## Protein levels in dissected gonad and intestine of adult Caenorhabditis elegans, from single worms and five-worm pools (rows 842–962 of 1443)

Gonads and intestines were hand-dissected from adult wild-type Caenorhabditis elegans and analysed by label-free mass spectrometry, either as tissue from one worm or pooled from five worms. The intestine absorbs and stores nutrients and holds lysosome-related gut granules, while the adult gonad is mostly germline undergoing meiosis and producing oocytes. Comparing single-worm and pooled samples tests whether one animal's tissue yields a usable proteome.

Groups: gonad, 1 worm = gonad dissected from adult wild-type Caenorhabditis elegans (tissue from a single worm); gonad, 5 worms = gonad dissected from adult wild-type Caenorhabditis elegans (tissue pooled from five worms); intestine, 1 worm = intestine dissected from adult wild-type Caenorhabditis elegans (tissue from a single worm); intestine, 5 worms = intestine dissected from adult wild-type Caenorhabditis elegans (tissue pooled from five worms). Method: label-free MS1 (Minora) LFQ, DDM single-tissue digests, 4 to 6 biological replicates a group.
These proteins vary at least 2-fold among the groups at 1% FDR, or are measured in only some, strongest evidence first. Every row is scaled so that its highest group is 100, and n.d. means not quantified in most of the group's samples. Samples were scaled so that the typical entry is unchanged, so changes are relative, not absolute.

| Gene name | Description | gonad, 1 worm | gonad, 5 worms | intestine, 1 worm | intestine, 5 worms |
| --- | --- | --- | --- | --- | --- |
| let-630 | Protein PTCD3 homolog, mitochondrial | 98 | 100 | 28 | 64 |
| rab-1 | RAB family | 36 | 39 | 100 | 96 |
| C16A3.6 | Protein MAK16 homolog | 100 | 82 | n.d. | 19 |
| CELE_F33H2.6 | TPR_REGION domain-containing protein | 31 | 26 | 100 | 73 |
| R53.4 | Putative ATP synthase subunit f, mitochondrial | 33 | 28 | 100 | 88 |
| mrpl-37 | Mitochondrial Ribosomal Protein, Large | 71 | 100 | 24 | 73 |
| ogt-1 | UDP-N-acetylglucosamine--peptide N-acetylglucosaminyltransferase | n.d. | 12 | n.d. | 100 |
| mrpl-45 | Large ribosomal subunit protein mL45 | 100 | 82 | 19 | 33 |
| ant-1.1 | ADP/ATP translocase | 35 | 32 | 100 | 90 |
| cct-7 | T-complex protein 1 subunit eta | 96 | 100 | 35 | 33 |
| cdc-42 | Cell division control protein 42 homolog | 24 | 28 | 100 | 73 |
| ecps-1 | ECm29 Proteasome adaptor and Scaffold | 41 | 100 | n.d. | 12 |
| CELE_Y73F8A.27 | 2Fe-2S ferredoxin-type domain-containing protein | 27 | 21 | 84 | 100 |
| clu-1 | Clustered mitochondria protein homolog | 100 | 95 | 35 | 43 |
| skpo-1 | Peroxidase skpo-1 | 44 | 100 | n.d. | 12 |
| uaf-2 | U2AF splicing factor | 100 | 99 | 23 | 31 |
| ostb-1 | Dolichyl-diphosphooligosaccharide--protein glycosyltransferase 48 kDa subunit | 39 | 32 | 100 | 91 |
| hrpa-1 | Heterogeneous nuclear ribonucleoprotein A1 | 100 | 83 | 31 | 54 |
| swsn-6 | SWI/SNF nucleosome remodeling complex component | 54 | 100 | n.d. | 17 |
| spr-2 | Suppressor of presenilin-2 | 60 | 100 | 31 | 15 |
| sftb-2 | PSP domain-containing protein | 75 | 100 | n.d. | 18 |
| bmk-1 | Kinesin-like protein | 13 | 100 | n.d. | n.d. |
| CELE_R04F11.2 | ATP synthase subunit e, mitochondrial | 41 | 33 | 100 | 87 |
| tag-153 | NOT2_3_5 domain-containing protein | 22 | 100 | n.d. | n.d. |
| snr-1 | Small nuclear ribonucleoprotein Sm D3 | 100 | 93 | 32 | 36 |
| smo-1 | Small ubiquitin-related modifier | 97 | 100 | 48 | 22 |
| cox-7c | Cytochrome c oxidase polypeptide VIIc | 34 | 28 | 91 | 100 |
| znf-593 | Zinc finger protein 593 homolog | 100 | 96 | n.d. | 25 |
| CELE_Y53G8AR.6 | SAP domain-containing protein | 100 | 94 | 33 | 51 |
| nduo-5 | NADH-ubiquinone oxidoreductase chain 5 | 24 | 36 | 100 | 69 |
| arl-1 | ADP-ribosylation factor-like protein 1 | 23 | 25 | 85 | 100 |
| anc-1 | Nuclear anchorage protein 1 | 32 | 24 | 85 | 100 |
| ech-8 | Enoyl-CoA Hydratase | n.d. | n.d. | 100 | 16 |
| erh-2 | Enhancer of rudimentary homolog 2 | 56 | 100 | n.d. | 15 |
| tmed-10 | GOLD domain-containing protein | 29 | 40 | 84 | 100 |
| CELE_Y71H2B.2 | Phosphorylated adapter RNA export protein | 39 | 100 | n.d. | 13 |
| ddb-1 | DNA damage-binding protein 1 | 30 | 100 | n.d. | 15 |
| hda-1 | Histone deacetylase 1 | 46 | 100 | 19 | 41 |
| vps-26 | Vacuolar protein sorting-associated protein 26 | 32 | 100 | n.d. | 15 |
| CELE_Y71H10B.1 | Cytosolic purine 5'-nucleotidase | 24 | 17 | 100 | 46 |
| CELE_F44E7.9 | Rab5-interacting protein | 27 | 26 | 73 | 100 |
| CELE_T10F2.2 | Mitochondrial ornithine transporter 1 | 100 | 91 | 26 | 33 |
| R09H10.3 | Probable 5-hydroxyisourate hydrolase R09H10.3 | n.d. | n.d. | 12 | 100 |
| exos-7 | RNase_PH domain-containing protein | 100 | 81 | n.d. | 24 |
| F44G4.1 | Brix domain-containing protein F44G4.1 | 97 | 100 | n.d. | 23 |
| tpxl-1 | TPX2 (Targeting Protein for Xenopus Klp2)-Like | 21 | 100 | n.d. | n.d. |
| arf-3 | ADP-ribosylation factor | 33 | 34 | 100 | 82 |
| der-2 | Derlin-2 | n.d. | 14 | 100 | 74 |
| unc-27 | Troponin I 2 | 25 | 100 | n.d. | n.d. |
| ttr-35 | TransThyretin-Related family domain | 39 | 24 | 100 | 77 |
| isp-1 | Cytochrome b-c1 complex subunit Rieske, mitochondrial | 39 | 33 | 94 | 100 |
| asp-4 | Aspartic protease 4 | 25 | 18 | 100 | 67 |
| rme-1 | Receptor Mediated Endocytosis | 28 | 31 | 100 | 96 |
| gpb-1 | Guanine nucleotide-binding protein subunit beta-1 | 29 | 25 | 89 | 100 |
| ZK686.3 | Probable dolichyl-diphosphooligosaccharide--protein glycosyltransferase subunit 3 | 27 | 35 | 86 | 100 |
| cey-4 | CSD domain-containing protein | 34 | 39 | 93 | 100 |
| CELE_T19D12.4 | VWFA domain-containing protein | n.d. | n.d. | 44 | 100 |
| cyn-15 | PPIase cyclophilin-type domain-containing protein | 36 | 100 | 12 | 15 |
| nbet-1 | BET1 homolog | n.d. | 18 | 100 | 95 |
| rab-8 | RAB family | 61 | 100 | 18 | 29 |
| dnj-13 | J domain-containing protein | 94 | 100 | 32 | 36 |
| gtf-2H4 | General transcription factor IIH subunit 4 | 84 | 100 | n.d. | 14 |
| mrpl-24 | Large ribosomal subunit protein uL24m | 100 | 99 | 21 | 75 |
| stl-1 | Stomatin-like protein stl-1 | 100 | 94 | 27 | 50 |
| nduo-4 | NADH-ubiquinone oxidoreductase chain 4 | 38 | 20 | 100 | 37 |
| ent-2 | Equilibrative Nucleoside Transporter | 25 | 26 | 75 | 100 |
| rsp-2 | Probable splicing factor, arginine/serine-rich 2 | 19 | 39 | 100 | 95 |
| dap-3 | Mammalian cell Death Associated Protein related | 93 | 100 | 28 | 85 |
| skr-18 | Skp1-related protein | 100 | 79 | n.d. | 20 |
| tcab-1 | Telomerase CAjal Body protein 1 homolog | 20 | 100 | n.d. | n.d. |
| rsp-1 | Probable splicing factor, arginine/serine-rich 1 | 100 | 97 | 27 | 55 |
| spk-1 | Serine/threonine-protein kinase spk-1 | 71 | 100 | n.d. | 15 |
| pqn-87 | MATH domain-containing protein | 39 | 100 | n.d. | 24 |
| evl-14 | Cnd1 domain-containing protein | 15 | 100 | n.d. | n.d. |
| ndx-9 | NAD-capped RNA hydrolase ndx-9 | n.d. | 20 | 43 | 100 |
| CELE_K02B12.7 | Arf-GAP domain-containing protein | 20 | 45 | n.d. | 100 |
| stim-1 | Stromal interaction molecule 1 | n.d. | 14 | 72 | 100 |
| stt-3 | Dolichyl-diphosphooligosaccharide--protein glycosyltransferase subunit stt-3 | 36 | 34 | 100 | 93 |
| nol-14 | NucleOLar protein | 100 | 87 | n.d. | 17 |
| cisd-3.2 | CDGSH Iron Sulfur Domain protein homolog | 33 | 26 | 60 | 100 |
| dnc-3 | DyNactin Complex component | 57 | 100 | 20 | 35 |
| puf-9 | PUM-HD domain-containing protein | n.d. | n.d. | 21 | 100 |
| lpd-9 | LiPid Depleted | 30 | 26 | 80 | 100 |
| ubxn-6 | UBX domain-containing protein 6 | 85 | 100 | 14 | 19 |
| cox-6A | Cytochrome c oxidase subunit 6A, mitochondrial | 30 | 33 | 87 | 100 |
| mel-32 | Serine hydroxymethyltransferase | 49 | 32 | 100 | 81 |
| F14E5.2 | Golgi apparatus protein 1 homolog | 15 | 100 | 61 | 98 |
| Y92H12BL.1 | Threonylcarbamoyladenosine tRNA methylthiotransferase | 94 | 100 | 27 | 84 |
| 4D656 | Endoplasmic reticulum transmembrane protein | 25 | 27 | 100 | 69 |
| fubl-2 | K Homology domain-containing protein | 100 | 94 | 27 | 49 |
| rab-6.1 | Ras-related protein rab-6.1 | 34 | 37 | 98 | 100 |
| CELE_Y79H2A.3 | C2H2-type domain-containing protein | 100 | 19 | n.d. | n.d. |
| ril-1 | RNAi-Induced Longevity | 42 | 28 | 100 | 93 |
| gfat-2 | glutamine--fructose-6-phosphate transaminase (isomerizing) | 100 | 87 | 68 | 17 |
| icd-1 | Transcription factor BTF3 homolog | 98 | 100 | 39 | 50 |
| cct-6 | T-complex protein 1 subunit zeta | 83 | 100 | 37 | 35 |
| ragc-1 | RAs-related GTP binding protein C homolog | n.d. | 21 | 100 | 99 |
| CELE_F36A2.7 | Cytochrome c oxidase subunit 4 | 37 | 32 | 100 | 87 |
| abt-4 | ABC Transporter family | n.d. | n.d. | 100 | 21 |
| dut-1 | Deoxyuridinetriphosphatase | 100 | 70 | 78 | 15 |
| CELE_Y65B4A.6 | RNA helicase | 100 | 94 | 39 | 46 |
| CELE_Y73E7A.1 | HMG box domain-containing protein | 76 | 100 | 20 | 21 |
| CELE_Y54H5A.2 | Protein HGH1 homolog | 86 | 100 | n.d. | 14 |
| sti-1 | Stress-induced-phosphoprotein 1 | 83 | 100 | 29 | 30 |
| pbs-2 | Proteasome subunit beta | 92 | 100 | 43 | 36 |
| mre-11 | Double-strand break repair protein mre-11 | 23 | 100 | n.d. | n.d. |
| lbp-3 | Fatty acid-binding protein homolog 3 | 37 | 34 | 81 | 100 |
| snap-29 | Soluble NSF attachment protein 29 | n.d. | 27 | 100 | 67 |
| CELE_F42G8.10 | NADH dehydrogenase [ubiquinone] 1 beta subcomplex subunit 11, mitochondrial | 35 | 35 | 100 | 83 |
| mccc-2 | Probable methylcrotonoyl-CoA carboxylase beta chain, mitochondrial | 37 | 34 | 100 | 95 |
| vit-1 | Vitellogenin-1 | 29 | 37 | 66 | 100 |
| rpb-10 | DNA-directed RNA polymerases I, II, and III subunit RPABC5 | 100 | 97 | n.d. | 25 |
| CELE_R151.2 | ribose-phosphate diphosphokinase | 41 | 27 | 100 | 99 |
| CELE_Y54E10BR.4 | RNA-binding protein NOB1 | 52 | 100 | 16 | 26 |
| sftb-6 | Splicing factor 3B subunit 6-like protein | 94 | 100 | n.d. | 27 |
| CELE_F46H5.7 | AMPK1_CBM domain-containing protein | 28 | 23 | 89 | 100 |
| rsp-7 | Probable splicing factor, arginine/serine-rich 7 | 57 | 100 | n.d. | 20 |
| ran-1 | GTP-binding nuclear protein ran-1 | 100 | 83 | 40 | 38 |
| mrps-6 | Mitochondrial Ribosomal Protein, Small | 100 | 99 | 29 | 53 |
| baf-1 | Barrier-to-autointegration factor 1 | 100 | 54 | 44 | 21 |
| ndua-5 | Probable NADH dehydrogenase [ubiquinone] 1 alpha subcomplex subunit 5 | 45 | 33 | 79 | 100 |